# Proteome of human induced pluripotent stem cells, neural progenitors and cortical neurons across differentiation [1-213 of 854]

Human induced pluripotent stem cells from two lines were differentiated first into neural progenitor cells and then into cortical neurons, and whole-cell lysates from each stage were profiled by label-free mass spectrometry. The study looks at how translation is regulated during neural development and in Rett syndrome, a neurodevelopmental disorder usually caused by loss of MECP2 function. Each stage here pools both lines, so the profile follows differentiation rather than disease.

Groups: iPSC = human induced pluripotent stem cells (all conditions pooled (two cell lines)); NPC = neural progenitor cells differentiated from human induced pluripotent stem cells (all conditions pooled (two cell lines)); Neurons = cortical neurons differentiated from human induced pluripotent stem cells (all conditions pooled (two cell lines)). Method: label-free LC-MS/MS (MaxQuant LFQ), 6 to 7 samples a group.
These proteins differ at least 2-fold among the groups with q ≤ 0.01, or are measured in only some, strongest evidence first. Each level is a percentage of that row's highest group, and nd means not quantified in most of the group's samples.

| gene name | protein name | iPSC | NPC | Neurons |
| --- | --- | --- | --- | --- |
| GAP43 | Neuromodulin | <1 | <1 | 100 |
| MAPT | Microtubule-associated protein tau | <1 | <1 | 100 |
| INA | Alpha-internexin | <1 | 4 | 100 |
| DPYSL5 | Dihydropyrimidinase-related protein 5 | <1 | 32 | 100 |
| MAP2 | Microtubule-associated protein 2 | <1 | 2 | 100 |
| DCX | Neuronal migration protein doublecortin | <1 | 2 | 100 |
| STXBP1 | Syntaxin-binding protein 1 | <1 | <1 | 100 |
| DPYSL4 | Dihydropyrimidinase-related protein 4 | 1 | 32 | 100 |
| RUFY3 | Protein RUFY3 | <1 | 5 | 100 |
| NOVA1 | RNA-binding protein Nova-1 | <1 | 6 | 100 |
| AASS | Alpha-aminoadipic semialdehyde synthase, mitochondrial | 100 | <1 | <1 |
| DCLK1 | Serine/threonine-protein kinase DCLK1 | <1 | 4 | 100 |
| KRT18 | Keratin, type I cytoskeletal 18 | 100 | <1 | <1 |
| DNMT3B | DNA (cytosine-5)-methyltransferase 3B | 100 | <1 | nd |
| KRT19 | Keratin, type I cytoskeletal 19 | 100 | <1 | <1 |
| CAD | Multifunctional protein CAD | 100 | 3 | <1 |
| VIM | Vimentin | 1 | 100 | 10 |
| PRKAR2B | cAMP-dependent protein kinase type II-beta regulatory subunit | <1 | 3 | 100 |
| TAGLN3 | Transgelin-3 | <1 | 25 | 100 |
| PNMA2 | Paraneoplastic antigen Ma2 | <1 | 100 | 21 |
| TUBB3 | Tubulin beta-3 chain | 3 | 15 | 100 |
| ATP1B1 | Sodium/potassium-transporting ATPase subunit beta-1 | 1 | 2 | 100 |
| GNAO1 | Guanine nucleotide-binding protein G(o) subunit alpha | 2 | 3 | 100 |
| HP1BP3 | Heterochromatin protein 1-binding protein 3 | 2 | 22 | 100 |
| COTL1 | Coactosin-like protein | 5 | 100 | 23 |
| PLS3 | Plastin-3 | 100 | <1 | nd |
| SEPTIN5 | Septin-5 | <1 | 1 | 100 |
| MAPRE3 | Microtubule-associated protein RP/EB family member 3 | 1 | 3 | 100 |
| FLNB | Filamin-B | 100 | 17 | 2 |
| MAP1B | Microtubule-associated protein 1B | 5 | 28 | 100 |
| TUBA1A/TUBA3E | Tubulin alpha-1A chain | 1 | 26 | 100 |
| CRMP1 | Dihydropyrimidinase-related protein 1 | 5 | 18 | 100 |
| ANK2 | Ankyrin-2 | 2 | 2 | 100 |
| SCG2 | Secretogranin-2 | nd | 1 | 100 |
| KPNA2 | Importin subunit alpha-1 | 100 | 21 | 2 |
| LIN28A | Protein lin-28 homolog A | 100 | <1 | nd |
| IRGQ | Immunity-related GTPase family Q protein | 2 | 6 | 100 |
| CAMK2D | Calcium/calmodulin-dependent protein kinase type II subunit delta | 3 | 56 | 100 |
| ACTN1 | Alpha-actinin-1 | 100 | 55 | 2 |
| ANXA1 | Annexin A1 | 1 | 100 | 19 |
| CRABP2 | Cellular retinoic acid-binding protein 2 | 100 | 5 | 2 |
| CBS | Cystathionine beta-synthase | 100 | 6 | 3 |
| HDGFL3 | Hepatoma-derived growth factor-related protein 3 | 3 | 5 | 100 |
| LTA4H | Leukotriene A-4 hydrolase | 100 | 11 | 4 |
| PCK2 | Phosphoenolpyruvate carboxykinase [GTP], mitochondrial | 100 | 2 | nd |
| DPYSL3 | Dihydropyrimidinase-related protein 3 | 17 | 6 | 100 |
| MYO5A | Unconventional myosin-Va | 2 | 4 | 100 |
| ATP6V0A1 | V-type proton ATPase 116 kDa subunit a 1 | 1 | 2 | 100 |
| BSG | Basigin | 100 | 9 | 5 |
| AK1 | Adenylate kinase isoenzyme 1 | 5 | 25 | 100 |
| GNS | N-acetylglucosamine-6-sulfatase | 5 | 37 | 100 |
| KLC1 | Kinesin light chain 1 | 5 | 38 | 100 |
| IQGAP1 | Ras GTPase-activating-like protein IQGAP1 | 100 | 46 | 3 |
| PLIN3 | Perilipin-3 | 31 | 100 | 3 |
| MACROH2A2 | Core histone macro-H2A.2 | 5 | 24 | 100 |
| FLNA | Filamin-A | 98 | 100 | 5 |
| UGP2 | UTP--glucose-1-phosphate uridylyltransferase | 100 | 3 | 5 |
| GNAQ | Guanine nucleotide-binding protein G(q) subunit alpha | 2 | 5 | 100 |
| PAFAH1B3 | Platelet-activating factor acetylhydrolase IB subunit alpha1 | 9 | 23 | 100 |
| FABP3 | Fatty acid-binding protein, heart | 5 | 5 | 100 |
| LAMA1 | Laminin subunit alpha-1 | 3 | nd | 100 |
| RCC2 | Protein RCC2 | 100 | 32 | 6 |
| ASAH1 | Acid ceramidase | 6 | 3 | 100 |
| SLC2A14/SLC2A3 | Solute carrier family 2, facilitated glucose transporter member 14 | 100 | 21 | 1 |
| GSTM3 | Glutathione S-transferase Mu 3 | 2 | 21 | 100 |
| RTN4 | Reticulon-4 | 8 | 20 | 100 |
| VCL | Vinculin | 100 | 39 | 7 |
| ABHD10 | Palmitoyl-protein thioesterase ABHD10, mitochondrial | 8 | 59 | 100 |
| SYN1 | Synapsin-1 | 3 | nd | 100 |
| KIF5C | Kinesin heavy chain isoform 5C | 10 | 28 | 100 |
| RBP1 | Retinol-binding protein 1 | 6 | 58 | 100 |
| CORO1A | Coronin-1A | 4 | 12 | 100 |
| DPYSL2 | Dihydropyrimidinase-related protein 2 | 11 | 40 | 100 |
| ENO2 | Gamma-enolase | 10 | 19 | 100 |
| MYEF2 | Myelin expression factor 2 | 4 | 27 | 100 |
| MCM3 | DNA replication licensing factor MCM3 | 100 | 24 | 2 |
| MACROH2A1 | Core histone macro-H2A.1 | 5 | 57 | 100 |
| LAMC1 | Laminin subunit gamma-1 | 9 | 8 | 100 |
| NES | Nestin | 8 | 100 | 15 |
| MDN1 | Midasin | 100 | nd | 3 |
| SV2A | Synaptic vesicle glycoprotein 2A | 3 | 3 | 100 |
| CLDN6 | Claudin-6 | 100 | 3 | nd |
| ATAT1 | Alpha-tubulin N-acetyltransferase 1 | nd | 6 | 100 |
| TRIM2 | Tripartite motif-containing protein 2 | 3 | 11 | 100 |
| SCARB2 | Lysosome membrane protein 2 | 4 | 10 | 100 |
| PRKAR2A | cAMP-dependent protein kinase type II-alpha regulatory subunit | 7 | 16 | 100 |
| UCHL1 | Ubiquitin carboxyl-terminal hydrolase isozyme L1 | 32 | 12 | 100 |
| ZNF765 | Zinc finger protein 765 | 3 | 13 | 100 |
| PTBP1 | Polypyrimidine tract-binding protein 1 | 61 | 100 | 13 |
| TUBB2B | Tubulin beta-2B chain | 13 | 32 | 100 |
| CTSB | Cathepsin B | 13 | 34 | 100 |
| ELAVL2 | ELAV-like protein 2 | nd | 7 | 100 |
| GDAP1 | Ganglioside-induced differentiation-associated protein 1 | 15 | 10 | 100 |
| PFAS | Phosphoribosylformylglycinamidine synthase | 100 | 33 | 8 |
| CMPK1 | UMP-CMP kinase | 15 | 60 | 100 |
| DRG1 | Developmentally-regulated GTP-binding protein 1 | 100 | 26 | 5 |
| RAB3A | Ras-related protein Rab-3A | 7 | 4 | 100 |
| DDAH2 | Putative hydrolase DDAH2 | 13 | 99 | 100 |
| DCTN1 | Dynactin subunit 1 | 11 | 38 | 100 |
| ALDH5A1 | Succinate-semialdehyde dehydrogenase, mitochondrial | nd | 5 | 100 |
| NSF | Vesicle-fusing ATPase | 5 | 16 | 100 |
| PEA15 | Astrocytic phosphoprotein PEA-15 | 7 | 100 | 80 |
| CKB | Creatine kinase B-type | 14 | 100 | 67 |
| TUBB4A | Tubulin beta-4A chain | 11 | 12 | 100 |
| CMAS | N-acylneuraminate cytidylyltransferase | 8 | 7 | 100 |
| CLIC4 | Chloride intracellular channel protein 4 | 100 | 18 | 9 |
| QKI | KH domain-containing RNA-binding protein QKI | 12 | 100 | 8 |
| TPM1 | Tropomyosin alpha-1 chain | 100 | 59 | 6 |
| ATP6V0D1 | V-type proton ATPase subunit d 1 | 11 | 6 | 100 |
| PHGDH | D-3-phosphoglycerate dehydrogenase | 100 | 30 | 11 |
| CLTB | Clathrin light chain B | 8 | 9 | 100 |
| MARCKS | Myristoylated alanine-rich C-kinase substrate | 5 | 26 | 100 |
| DDX21 | Nucleolar RNA helicase 2 | 100 | 33 | 10 |
| CSRP2 | Cysteine and glycine-rich protein 2 | 59 | 100 | 6 |
| NHERF1 | Na(+)/H(+) exchange regulatory cofactor NHE-RF1 | 100 | 29 | 6 |
| CPVL | Probable serine carboxypeptidase CPVL | 100 | 6 | nd |
| CNN3 | Calponin-3 | 27 | 100 | 11 |
| MCM4 | DNA replication licensing factor MCM4 | 100 | 38 | 5 |
| MCM5 | DNA replication licensing factor MCM5 | 100 | 23 | 5 |
| OXCT1 | Succinyl-CoA:3-ketoacid coenzyme A transferase 1, mitochondrial | 15 | 16 | 100 |
| SNAP91 | Clathrin coat assembly protein AP180 | 5 | 5 | 100 |
| ATP1A3 | Sodium/potassium-transporting ATPase subunit alpha-3 | 42 | 12 | 100 |
| ECPAS | Proteasome adapter and scaffold protein ECM29 | 100 | 7 | 9 |
| NASP | Nuclear autoantigenic sperm protein | 100 | 54 | 10 |
| SOD2 | Superoxide dismutase [Mn], mitochondrial | 6 | 9 | 100 |
| PHPT1 | 14 kDa phosphohistidine phosphatase | 16 | 100 | 84 |
| MTHFD1 | C-1-tetrahydrofolate synthase, cytoplasmic | 100 | 33 | 15 |
| TLN1 | Talin-1 | 29 | 100 | 4 |
| MAP1LC3B/MAP1LC3B2 | Microtubule-associated protein 1 light chain 3 beta | 8 | 49 | 100 |
| RRP12 | RRP12-like protein | 100 | 11 | 12 |
| ALDH1A1 | Aldehyde dehydrogenase 1A1 | 4 | 6 | 100 |
| CTBP1 | C-terminal-binding protein 1 | 18 | 62 | 100 |
| SEPTIN3 | Neuronal-specific septin-3 | nd | 8 | 100 |
| VAT1L | Synaptic vesicle membrane protein VAT-1 homolog-like | 5 | 18 | 100 |
| ERC1 | ELKS/Rab6-interacting/CAST family member 1 | nd | 11 | 100 |
| EZR | Ezrin | 100 | 100 | 15 |
| IDH2 | Isocitrate dehydrogenase [NADP], mitochondrial | 21 | 90 | 100 |
| CLIC1 | Chloride intracellular channel protein 1 | 34 | 100 | 14 |
| PRKRA | Interferon-inducible double-stranded RNA-dependent protein kinase activator A | 14 | 32 | 100 |
| PODXL | Podocalyxin | 100 | 19 | 7 |
| MTAP | S-methyl-5'-thioadenosine phosphorylase | 100 | 55 | 15 |
| ASNS | Asparagine synthetase [glutamine-hydrolyzing] | 100 | 15 | 18 |
| EPM2AIP1 | EPM2A-interacting protein 1 | nd | 5 | 100 |
| NOVA2 | RNA-binding protein Nova-2 | 18 | 53 | 100 |
| TUBB2A | Tubulin beta-2A chain | 16 | 66 | 100 |
| MAPRE2 | Microtubule-associated protein RP/EB family member 2 | 16 | 12 | 100 |
| ELAVL4 | ELAV-like protein 4 | nd | 9 | 100 |
| NNT | NAD(P) transhydrogenase, mitochondrial | 10 | 19 | 100 |
| PRDX1 | Peroxiredoxin-1 | 100 | 35 | 23 |
| CEP170 | Centrosomal protein of 170 kDa | 7 | 14 | 100 |
| ASS1 | Argininosuccinate synthase | 100 | 9 | nd |
| FABP7 | Fatty acid-binding protein, brain | nd | 100 | 18 |
| DYNC1LI1 | Cytoplasmic dynein 1 light intermediate chain 1 | 18 | 33 | 100 |
| ATP6V1B2 | V-type proton ATPase subunit B, brain isoform | 19 | 30 | 100 |
| HMGA2 | High mobility group protein HMGI-C | 5 | 100 | 42 |
| MRC2 | C-type mannose receptor 2 | nd | 100 | 9 |
| SLC25A4 | ADP/ATP translocase 1 | 5 | 5 | 100 |
| PRKACA | cAMP-dependent protein kinase catalytic subunit alpha | 8 | 13 | 100 |
| EEF1A2 | Elongation factor 1-alpha 2 | nd | 9 | 100 |
| ATP6V1E1 | V-type proton ATPase subunit E 1 | 16 | 26 | 100 |
| ACOT7 | Cytosolic acyl coenzyme A thioester hydrolase | 19 | 31 | 100 |
| ANXA5 | Annexin A5 | 65 | 100 | 26 |
| NEFM | Neurofilament medium polypeptide | 7 | 19 | 100 |
| IPO4 | Importin-4 | 100 | 31 | 7 |
| VAMP2/VAMP3 | Vesicle-associated membrane protein 2 | 8 | nd | 100 |
| SCG3 | Secretogranin-3 | nd | 6 | 100 |
| SCRN1 | Secernin-1 | 12 | 45 | 100 |
| MSN | Moesin | 47 | 100 | 21 |
| KIF5B | Kinesin-1 heavy chain | 18 | 100 | 45 |
| GDI1 | Rab GDP dissociation inhibitor alpha | 18 | 34 | 100 |
| MCM6 | DNA replication licensing factor MCM6 | 100 | 32 | 11 |
| HSDL1 | Inactive hydroxysteroid dehydrogenase-like protein 1 | 9 | 10 | 100 |
| PTBP2 | Polypyrimidine tract-binding protein 2 | 14 | 43 | 100 |
| HLA-A | HLA class I histocompatibility antigen, A alpha chain | 100 | 4 | 14 |
| CIRBP | Cold-inducible RNA-binding protein | 12 | 64 | 100 |
| DCTN2 | Dynactin subunit 2 | 17 | 62 | 100 |
| TP53BP1 | TP53-binding protein 1 | 11 | 40 | 100 |
| PSAT1 | Phosphoserine aminotransferase | 100 | 31 | 14 |
| PTMS | Parathymosin | 12 | 77 | 100 |
| BCAT1 | Branched-chain-amino-acid aminotransferase, cytosolic | 39 | 100 | 8 |
| MCM2 | DNA replication licensing factor MCM2 | 100 | 41 | 9 |
| ATIC | Bifunctional purine biosynthesis protein ATIC | 100 | 35 | 18 |
| SLC3A2 | Amino acid transporter heavy chain SLC3A2 | 100 | 17 | 33 |
| TOM1L2 | TOM1-like protein 2 | nd | 14 | 100 |
| ACTN4 | Alpha-actinin-4 | 84 | 100 | 25 |
| TUBB4B | Tubulin beta-4B chain | 23 | 40 | 100 |
| RRS1 | Ribosome biogenesis regulatory protein homolog | 100 | 45 | 15 |
| PSME3 | Proteasome activator complex subunit 3 | 100 | 60 | 15 |
| RPS5 | Small ribosomal subunit protein uS7 | 100 | 44 | 27 |
| CFL2 | Cofilin-2 | 17 | 91 | 100 |
| TAGLN | Transgelin | 53 | 100 | 13 |
| CBR1 | Carbonyl reductase [NADPH] 1 | 100 | 7 | 13 |
| APRT | Adenine phosphoribosyltransferase | 100 | 10 | 14 |
| G3BP1 | Ras GTPase-activating protein-binding protein 1 | 100 | 64 | 21 |
| WASF1 | Actin-binding protein WASF1 | 16 | 25 | 100 |
| ADSS2 | Adenylosuccinate synthetase isozyme 2 | 100 | 28 | 13 |
| PCNA | Proliferating cell nuclear antigen | 100 | 75 | 14 |
| CDK1 | Cyclin-dependent kinase 1 | 100 | 52 | 15 |
| PAK2 | Serine/threonine-protein kinase PAK 2 | 16 | 72 | 100 |
| CNN2 | Calponin-2 | 100 | 70 | 20 |
| HSPA13 | Heat shock 70 kDa protein 13 | 20 | 53 | 100 |
| ACP2 | Lysosomal acid phosphatase | 13 | 28 | 100 |
| LAMP2 | Lysosome-associated membrane glycoprotein 2 | 21 | 45 | 100 |
| PPP1R12A | Protein phosphatase 1 regulatory subunit 12A | 32 | 100 | 9 |
| CRABP1 | Cellular retinoic acid-binding protein 1 | 19 | 32 | 100 |
| ACOX1 | Peroxisomal acyl-coenzyme A oxidase 1 | 11 | 12 | 100 |
| DNM1 | Dynamin-1 | 23 | 31 | 100 |
| SRGAP3 | SLIT-ROBO Rho GTPase-activating protein 3 | 7 | 48 | 100 |
| PAFAH1B1 | Platelet-activating factor acetylhydrolase IB subunit beta | 26 | 29 | 100 |
| EIF3C/EIF3CL | Eukaryotic translation initiation factor 3 subunit C | 100 | 46 | 17 |
| IMPDH2 | Inosine-5'-monophosphate dehydrogenase 2 | 100 | 48 | 26 |
| MYBBP1A | Myb-binding protein 1A | 100 | 18 | 16 |
| DECR1 | 2,4-dienoyl-CoA reductase [(3E)-enoyl-CoA-producing], mitochondrial | 21 | 47 | 100 |

Neuronal cytoskeletal and growth-cone proteins, including GAP43, tau, MAP2, doublecortin, alpha-internexin and tubulin beta-3, together with the synaptic protein STXBP1, peak in the neurons. The de novo methyltransferase DNMT3B and the epithelial keratins 18 and 19, all typical of pluripotent cells, peak in the stem cells. Vimentin, an intermediate filament of neural progenitors, peaks in the progenitor stage. The six or seven replicates per stage come from only two cell lines, so they are not independent individuals.